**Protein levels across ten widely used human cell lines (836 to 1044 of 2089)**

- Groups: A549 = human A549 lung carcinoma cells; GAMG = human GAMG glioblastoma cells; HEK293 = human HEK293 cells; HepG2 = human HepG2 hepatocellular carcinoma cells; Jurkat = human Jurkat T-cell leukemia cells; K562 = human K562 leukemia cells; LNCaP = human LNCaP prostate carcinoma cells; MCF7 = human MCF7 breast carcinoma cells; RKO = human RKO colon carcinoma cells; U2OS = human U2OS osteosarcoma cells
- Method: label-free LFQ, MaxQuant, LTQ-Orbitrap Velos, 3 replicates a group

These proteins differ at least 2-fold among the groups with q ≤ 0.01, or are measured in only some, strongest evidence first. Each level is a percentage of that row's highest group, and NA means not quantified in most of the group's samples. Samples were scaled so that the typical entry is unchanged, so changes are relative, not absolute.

symbol,description,A549,GAMG,HEK293,HepG2,Jurkat,K562,LNCaP,MCF7,RKO,U2OS
STK39,STE20/SPS1-related proline-alanine-rich protein kinase,14,18,10,47,100,1,96,28,41,8
MXRA7,Matrix-remodeling-associated protein 7,11,100,54,25,7,NA,2,NA,32,92
TACC2,Transforming acidic coiled-coil-containing protein 2,100,15,9,33,2,2,30,13,20,14
MVD,Diphosphomevalonate decarboxylase,26,95,16,100,40,84,5,74,16,93
SOD2,"Superoxide dismutase [Mn], mitochondrial",17,23,9,100,11,5,5,4,16,5
AAMP,Angio-associated migratory cell protein,10,11,27,44,21,42,4,24,100,38
KCTD12,BTB/POZ domain-containing protein KCTD12,8,22,100,2,61,2,2,7,18,5
MINDY3,Ubiquitin carboxyl-terminal hydrolase MINDY-3,3,7,100,6,5,26,82,9,41,70
GPX2,Glutathione peroxidase 2,2,5,1,100,4,NA,3,3,NA,3
SPINT1,Kunitz-type protease inhibitor 1,5,2,1,NA,12,NA,100,7,5,5
DYNC2LI1,Cytoplasmic dynein 2 light intermediate chain 1,2,4,100,NA,1,20,2,1,2,2
B4DUE0,Tetratricopeptide repeat protein 38,6,3,12,100,NA,21,43,2,5,21
LSS,Lanosterol synthase,19,100,8,32,50,29,17,9,9,20
HPDL,4-hydroxyphenylpyruvate dioxygenase-like protein,NA,2,NA,6,NA,NA,5,61,100,NA
MYH9,Myosin-9,63,100,20,10,48,14,26,13,20,63
RETSAT,"All-trans-retinol 13,14-reductase",90,100,23,48,2,9,28,7,16,10
DHODH,"Dihydroorotate dehydrogenase (quinone), mitochondrial",13,14,4,13,9,24,100,36,34,15
PIP4K2A,Phosphatidylinositol 5-phosphate 4-kinase type-2 alpha,20,28,9,71,100,46,8,5,27,55
AMMECR1,Nuclear protein AMMECR1,7,5,51,NA,8,100,8,58,3,9
PARS2,"Probable proline--tRNA ligase, mitochondrial",1,10,8,8,8,18,100,11,41,7
ESS2,Splicing factor ESS-2 homolog,4,2,22,3,6,100,5,11,12,23
NPC2,NPC intracellular cholesterol transporter 2,43,24,13,100,5,3,3,2,6,11
STBD1,Starch-binding domain-containing protein 1,13,65,9,100,NA,2,37,33,41,68
CLDN3,Claudin-3,NA,1,NA,NA,2,NA,36,100,NA,2
ABCD3,ATP-binding cassette sub-family D member 3,86,100,88,93,62,16,35,11,20,15
CLCN6,H(+)/Cl(-) exchange transporter 6,6,100,3,22,27,14,NA,4,10,27
CYB5A,Cytochrome b5,42,13,21,100,5,11,92,31,8,26
GHITM,Growth hormone-inducible transmembrane protein,32,42,2,25,13,10,100,6,8,47
SETD7,Histone-lysine N-methyltransferase SETD7,46,13,64,12,25,7,66,84,100,36
NCBP2AS2,Protein NCBP2AS2,NA,1,NA,NA,NA,NA,7,100,NA,NA
ZHX2,Zinc fingers and homeoboxes protein 2,6,12,39,6,5,4,28,100,27,13
TAP1,Antigen peptide transporter 1,21,67,10,27,100,1,10,17,14,12
MUC1,Mucin-1,<1,3,NA,NA,NA,2,NA,100,NA,NA
CCDC50,Coiled-coil domain-containing protein 50,6,17,45,11,2,28,8,4,28,100
HCLS1,Hematopoietic lineage cell-specific protein,<1,<1,<1,<1,100,<1,1,NA,1,NA
PRIM2,DNA primase large subunit,82,76,68,12,52,25,5,100,27,78
ENDOD1,Endonuclease domain-containing 1 protein,7,11,6,7,16,7,100,9,2,10
CEP170,Centrosomal protein of 170 kDa,65,46,100,16,27,74,33,6,30,63
CUL4B,Cullin-4B,31,100,31,22,18,14,29,14,6,17
DYNC2H1,Cytoplasmic dynein 2 heavy chain 1,9,41,100,3,6,7,15,28,7,13
PAM,Peptidyl-glycine alpha-amidating monooxygenase,NA,40,NA,2,NA,NA,NA,6,6,100
VAT1,Synaptic vesicle membrane protein VAT-1 homolog,21,46,16,53,100,15,12,9,20,23
MTF2,Metal-response element-binding transcription factor 2,18,15,100,9,63,44,2,6,15,5
INPPL1,"Phosphatidylinositol 3,4,5-trisphosphate 5-phosphatase 2",31,79,56,15,5,17,11,100,52,99
IMPACT,Protein IMPACT,9,21,4,5,2,NA,100,27,15,3
SARM1,NAD(+) hydrolase SARM1,6,100,51,NA,5,1,11,NA,86,12
KIAA1217,Sickle tail protein homolog,5,31,5,11,6,23,100,6,3,77
CPPED1,Serine/threonine-protein phosphatase CPPED1,13,11,4,100,16,5,15,4,23,3
GNA11,Guanine nucleotide-binding protein subunit alpha-11,54,100,87,58,32,12,3,23,26,34
HOOK1,Protein Hook homolog 1,3,3,38,32,3,3,100,23,5,4
TAPBP,Tapasin,42,100,6,80,91,5,9,38,80,33
PLEKHO2,Pleckstrin homology domain-containing family O member 2,NA,100,1,NA,6,5,NA,1,NA,52
ASPM,Abnormal spindle-like microcephaly-associated protein,2,3,6,2,2,100,3,2,3,8
AMACR,Alpha-methylacyl-CoA racemase,2,3,4,4,2,NA,100,2,1,2
CAMK4,Calcium/calmodulin-dependent protein kinase type IV,2,6,5,NA,100,NA,3,NA,NA,8
PLCG2,"1-phosphatidylinositol 4,5-bisphosphate phosphodiesterase gamma-2",2,1,17,2,100,22,6,17,25,12
RIGI,Antiviral innate immune response receptor RIG-I,5,71,2,9,100,2,2,6,4,18
PPIL2,RING-type E3 ubiquitin-protein ligase PPIL2,12,4,9,13,6,100,4,11,10,7
QSER1,Glutamine and serine-rich protein 1,39,21,86,13,4,100,9,24,47,60
PNPLA2,Patatin-like phospholipase domain-containing protein 2,3,18,6,13,13,6,100,3,19,10
TONSL,Tonsoku-like protein,37,3,46,9,20,100,5,31,41,97
KNL1,Outer kinetochore KNL1 complex subunit KNL1,18,12,35,3,39,100,3,15,6,52
AKT3,RAC-gamma serine/threonine-protein kinase,11,58,73,NA,6,NA,NA,7,9,100
CRIP1,Cysteine-rich protein 1,100,<1,NA,13,8,NA,NA,<1,NA,NA
GRAMD1A,Protein Aster-A,100,1,7,1,4,3,5,4,7,5
MYO18A,Unconventional myosin-XVIIIa,25,64,12,18,100,44,9,8,6,14
PARP9,Protein mono-ADP-ribosyltransferase PARP9,8,100,14,4,45,22,58,14,15,57
DMXL1,DmX-like protein 1,8,75,96,10,20,100,91,13,4,12
POFUT2,GDP-fucose protein O-fucosyltransferase 2,5,100,23,43,10,12,19,3,15,10
RAB4B,Ras-related protein Rab-4B,2,17,3,4,100,2,9,NA,NA,9
NCAPH,Condensin complex subunit 2,47,19,76,7,52,48,6,51,20,100
DNAJB5,DnaJ homolog subfamily B member 5,2,17,2,NA,19,14,NA,17,NA,100
ALDH5A1,"Succinate-semialdehyde dehydrogenase, mitochondrial",8,5,25,100,39,3,41,21,28,4
SCML2,Sex comb on midleg-like protein 2,10,5,100,7,92,40,34,5,12,5
SYAP1,Synapse-associated protein 1,100,38,40,12,3,42,8,10,23,13
CDIPT,CDP-diacylglycerol--inositol 3-phosphatidyltransferase,30,26,42,100,15,4,26,39,8,10
LDB1,LIM domain-binding protein 1,3,3,20,NA,31,100,10,12,NA,12
CHAF1B,Chromatin assembly factor 1 subunit B,41,12,100,4,32,44,5,22,10,10
RB1,Retinoblastoma-associated protein,6,6,10,9,100,7,3,11,13,10
PAWR,PRKC apoptosis WT1 regulator protein,100,64,56,10,4,NA,48,57,28,77
TIMM9,Mitochondrial import inner membrane translocase subunit Tim9,47,12,7,67,28,3,100,45,56,10
STK10,Serine/threonine-protein kinase 10,34,100,36,7,43,3,5,61,27,23
ICAM3,Intercellular adhesion molecule 3,NA,NA,NA,NA,100,NA,NA,NA,4,NA
NF1,Neurofibromin,36,59,51,6,37,63,57,15,9,100
RBMS2,"RNA-binding motif, single-stranded-interacting protein 2",43,11,2,NA,NA,NA,NA,NA,18,100
VRK2,Serine/threonine-protein kinase VRK2,24,12,12,6,6,32,7,16,3,100
SHFL,Shiftless antiviral inhibitor of ribosomal frameshifting protein,2,NA,NA,100,41,NA,3,1,3,NA
TAX1BP1,Tax1-binding protein 1,29,100,4,22,5,16,11,9,22,82
AS3MT,Arsenite methyltransferase,2,2,100,14,4,NA,2,NA,NA,NA
UAP1,UDP-N-acetylhexosamine pyrophosphorylase,5,100,28,21,10,81,52,11,72,48
SARS1,"Serine--tRNA ligase, cytoplasmic",10,43,35,81,62,90,68,47,100,48
PTBP2,Polypyrimidine tract-binding protein 2,10,64,37,5,16,17,11,2,45,100
CTNNAL1,Alpha-catulin,7,42,41,21,1,10,8,16,18,100
NAXD,ATP-dependent (S)-NAD(P)H-hydrate dehydratase,4,7,2,50,55,3,100,12,15,9
ARSA,Arylsulfatase A,10,37,8,100,12,3,32,3,9,23
POLD2,DNA polymerase delta subunit 2,38,25,100,4,73,55,25,60,43,50
ENTPD2,Ectonucleoside triphosphate diphosphohydrolase 2,NA,NA,NA,NA,NA,NA,3,3,100,2
PLXNA1,Plexin-A1,37,100,47,24,39,51,6,7,5,28
HNF4A,Hepatocyte nuclear factor 4-alpha,12,NA,NA,100,<1,NA,NA,NA,NA,NA
DNMT3A,DNA (cytosine-5)-methyltransferase 3A,4,10,29,48,100,10,32,60,9,10
PDP1,"[Pyruvate dehydrogenase [acetyl-transferring]]-phosphatase 1, mitochondrial",12,100,8,9,38,5,36,5,71,43
SIX6,Homeobox protein SIX6,NA,NA,3,NA,100,NA,NA,2,NA,NA
CD58,Lymphocyte function-associated antigen 3,5,94,12,3,4,22,15,100,NA,6
FRYL,Protein furry homolog-like,21,100,20,12,33,7,5,21,3,91
TWF1,Twinfilin-1,92,100,69,37,4,21,37,73,67,92
PRIM1,DNA primase small subunit,49,18,64,9,26,70,3,38,21,100
AP2A2,AP-2 complex subunit alpha-2,100,39,8,32,14,7,31,5,12,5
ASB6,Ankyrin repeat and SOCS box protein 6,6,6,20,4,7,21,11,49,100,62
ARHGEF2,Rho guanine nucleotide exchange factor 2,7,27,29,10,100,46,6,8,46,19
UBR3,E3 ubiquitin-protein ligase UBR3,4,8,4,21,6,100,20,12,9,17
THYN1,Thymocyte nuclear protein 1,10,44,50,46,100,48,72,6,13,13
METTL17,"Ribosome assembly protein METTL17, mitochondrial",2,7,12,22,51,NA,100,16,15,36
HDHD5,Haloacid dehalogenase-like hydrolase domain-containing 5,20,8,35,4,74,14,100,36,26,10
LIN28B,Protein lin-28 homolog B,4,3,16,100,NA,35,NA,NA,NA,2
SRI,Sorcin,11,100,11,3,37,30,21,45,35,12
NPEPL1,Probable aminopeptidase NPEPL1,6,NA,7,NA,5,NA,32,100,7,4
AGRN,Agrin,34,33,2,100,5,17,18,34,40,36
NFIC,Nuclear factor 1 C-type,100,74,10,8,8,5,73,53,67,94
GNA12,Guanine nucleotide-binding protein subunit alpha-12,3,100,3,21,5,6,18,20,23,65
SPC24,Kinetochore protein Spc24,11,43,100,3,36,65,2,28,9,72
LGALS8,Galectin-8,19,10,4,60,32,90,100,82,15,61
MBLAC2,Acyl-coenzyme A thioesterase MBLAC2,9,10,13,20,25,19,100,6,3,5
SLC25A11,Mitochondrial 2-oxoglutarate/malate carrier protein,36,21,18,28,35,10,100,16,31,4
MCM3,DNA replication licensing factor MCM3,58,23,48,9,100,78,19,55,46,38
POLA1,DNA polymerase alpha catalytic subunit,71,24,63,5,20,100,4,30,21,25
ATAD2B,ATPase family AAA domain-containing protein 2B,17,5,31,8,71,39,15,100,9,16
IMPDH1,Inosine-5'-monophosphate dehydrogenase 1,15,5,41,7,14,51,14,49,100,27
TUFT1,Tuftelin,9,18,7,2,NA,NA,8,8,11,100
GULP1,PTB domain-containing engulfment adapter protein 1,4,6,5,2,2,3,100,2,2,2
RASSF5,Ras association domain-containing protein 5,NA,NA,2,NA,100,NA,1,NA,NA,NA
CLIC1,Chloride intracellular channel protein 1,23,50,20,55,36,91,8,22,100,26
STAP2,Signal-transducing adaptor protein 2,11,9,2,14,NA,NA,22,100,3,8
PLEKHA5,Pleckstrin homology domain-containing family A member 5,23,100,27,8,2,7,14,7,7,34
DBN1,Drebrin,57,46,49,30,62,25,7,8,49,100
HSPB8,Heat shock protein beta-8,4,63,3,25,6,NA,12,100,4,93
OCRL,Inositol polyphosphate 5-phosphatase OCRL,29,55,100,43,6,8,61,40,11,14
ADAM17,Disintegrin and metalloproteinase domain-containing protein 17,23,33,28,37,6,100,5,15,51,62
POR,NADPH--cytochrome P450 reductase,35,29,11,100,9,63,11,25,16,16
ANKRD13A,Ankyrin repeat domain-containing protein 13A,8,97,68,17,96,18,51,6,100,16
CYFIP2,Cytoplasmic FMR1-interacting protein 2,12,10,14,21,100,2,15,15,15,13
CPT2,"Carnitine O-palmitoyltransferase 2, mitochondrial",5,22,16,21,21,9,100,17,15,3
RAB27A,Ras-related protein Rab-27A,6,12,5,24,74,100,4,29,2,15
POMP,Proteasome maturation protein,11,28,3,3,100,72,10,36,29,54
DIAPH1,Protein diaphanous homolog 1,24,21,24,23,100,42,12,32,11,8
ENPP4,Bis(5'-adenosyl)-triphosphatase ENPP4,1,4,15,8,100,NA,64,4,20,18
SEC14L2,SEC14-like protein 2,31,100,7,5,37,NA,22,7,78,18
KHDRBS3,"KH domain-containing, RNA-binding, signal transduction-associated protein 3",20,7,100,48,27,NA,5,1,9,91
CTTNBP2NL,CTTNBP2 N-terminal-like protein,24,45,19,9,3,6,14,24,100,95
B3GAT3,Galactosylgalactosylxylosylprotein 3-beta-glucuronosyltransferase 3,29,66,13,39,69,6,100,93,11,4
SH3BGRL3,SH3 domain-binding glutamic acid-rich-like protein 3,27,100,10,9,37,40,5,9,47,67
PLPP6,Polyisoprenoid diphosphate/phosphate phosphohydrolase PLPP6,10,49,2,58,8,NA,100,26,9,3
LTN1,E3 ubiquitin-protein ligase listerin,28,31,87,75,28,100,5,49,61,78
EPCAM,Epithelial cell adhesion molecule,2,3,13,12,31,9,98,100,8,3
SEPHS2,"Selenide, water dikinase 2",3,2,33,100,27,12,39,15,42,7
SEPTIN6,Septin-6,25,46,29,26,100,95,12,8,4,15
PITHD1,PITH domain-containing protein 1,11,25,24,15,43,100,14,5,35,25
EPG5,Ectopic P granules protein 5 homolog,11,100,7,3,6,3,8,6,25,15
HPCAL1/HPCA,Hippocalcin-like protein 1,60,100,9,43,71,9,15,48,87,27
SNX8,Sorting nexin-8,48,58,3,5,37,16,14,42,31,100
BPNT1,"3'(2'),5'-bisphosphate nucleotidase 1",12,10,41,64,47,51,100,19,54,25
GPX8,Probable glutathione peroxidase 8,51,100,14,3,7,6,19,33,50,69
WRNIP1,ATPase WRNIP1,8,14,20,35,61,16,100,26,47,15
SORD,Sorbitol dehydrogenase,9,5,13,24,14,13,100,18,30,5
MMAB,Corrinoid adenosyltransferase MMAB,19,70,10,17,16,11,100,34,8,4
DDAH2,Putative hydrolase DDAH2,8,11,9,16,100,2,23,18,7,66
PDLIM5,PDZ and LIM domain protein 5,100,25,54,22,10,50,12,21,7,28
OGDHL,"2-oxoglutarate dehydrogenase-like, mitochondrial",NA,6,8,14,78,NA,83,13,16,100
HELLS,Lymphoid-specific helicase,100,5,82,9,57,45,5,42,18,24
TP53I3,Quinone oxidoreductase PIG3,60,3,14,90,4,9,5,16,40,100
NEK7,Serine/threonine-protein kinase Nek7,4,8,17,2,100,6,18,8,7,20
DNAJB4,DnaJ homolog subfamily B member 4,68,67,22,10,21,19,6,3,43,100
P3H1,Prolyl 3-hydroxylase 1,19,100,20,40,8,12,14,6,4,28
RNASEH2C,Ribonuclease H2 subunit C,17,18,42,3,100,39,9,3,18,13
PAK1,Serine/threonine-protein kinase PAK 1,14,73,49,4,100,19,8,4,15,40
NCAPD2,Condensin complex subunit 1,97,41,59,11,100,64,10,76,61,95
TXNIP,Thioredoxin-interacting protein,NA,13,2,23,NA,75,33,44,100,18
SMPD1,Sphingomyelin phosphodiesterase,4,100,6,10,3,2,92,4,NA,13
ANO10,Anoctamin-10,32,100,14,42,3,44,35,37,7,76
TMTC3,Protein O-mannosyl-transferase TMTC3,79,100,49,48,6,15,74,35,9,30
LMF2,Lipase maturation factor 2,44,100,7,57,6,2,26,36,14,45
METTL26,Methyltransferase-like 26,6,2,3,NA,11,5,100,9,18,11
TRIR,Telomerase RNA component interacting RNase,8,10,31,7,4,4,8,100,1,4
DSTN,Destrin,100,51,21,50,17,11,20,11,1,30
ENDOG,"Endonuclease G, mitochondrial",14,9,2,29,NA,100,25,7,3,NA
RHOB,Rho-related GTP-binding protein RhoB,9,4,NA,100,NA,NA,6,5,NA,7
OGDH,2-oxoglutarate dehydrogenase complex component E1,43,30,9,43,28,21,100,25,31,17
NFU1,"NFU1 iron-sulfur cluster scaffold homolog, mitochondrial",53,47,61,74,9,100,11,4,73,66
HLA-B,"HLA class I histocompatibility antigen, B alpha chain",NA,100,3,NA,6,NA,NA,NA,NA,NA
TFB2M,"Dimethyladenosine transferase 2, mitochondrial",100,9,20,86,5,53,57,34,48,33
RHBDF2,Inactive rhomboid protein 2,52,100,14,15,6,3,9,16,NA,34
NOA1,Nitric oxide-associated protein 1,77,10,39,33,10,90,58,74,23,100
SLC39A6,Zinc transporter ZIP6,100,8,2,29,3,NA,34,11,NA,NA
CARMIL1,F-actin-uncapping protein LRRC16A,41,100,14,3,7,7,15,58,31,10
CYP51A1,Lanosterol 14-alpha demethylase,94,100,26,34,3,36,41,56,16,36
TRIM33,E3 ubiquitin-protein ligase TRIM33,14,10,38,18,26,33,8,100,32,18
ARHGAP29,Rho GTPase-activating protein 29,12,100,7,2,4,3,11,5,11,65
PKD2,Polycystin-2,100,61,14,5,5,NA,7,10,4,26
CAMK2B,Calcium/calmodulin-dependent protein kinase type II subunit beta,NA,NA,2,NA,NA,NA,100,5,NA,NA
OARD1,ADP-ribose glycohydrolase OARD1,7,10,1,16,100,9,9,28,18,9
LLGL2,LLGL scribble cell polarity complex component 2,29,24,49,63,10,4,27,100,9,4
DNM1,Dynamin-1,100,4,12,2,15,3,3,3,2,69
UBAP2,Ubiquitin-associated protein 2,46,15,43,16,6,100,3,12,21,49
C11orf68,UPF0696 protein C11orf68,5,68,13,26,17,16,41,23,100,92
HIRIP3,HIRA-interacting protein 3,17,4,23,5,100,8,20,13,11,22
F11R,Junctional adhesion molecule A,48,40,10,100,5,46,45,35,6,NA
FYN,Tyrosine-protein kinase Fyn,2,18,100,3,23,NA,NA,2,16,7
SDR39U1,Epimerase family protein SDR39U1,5,6,6,20,30,3,100,5,5,3
ACADSB,"Short/branched chain specific acyl-CoA dehydrogenase, mitochondrial",100,65,25,79,26,13,79,10,24,4
SELENOM,Selenoprotein M,NA,13,14,13,3,NA,100,2,58,43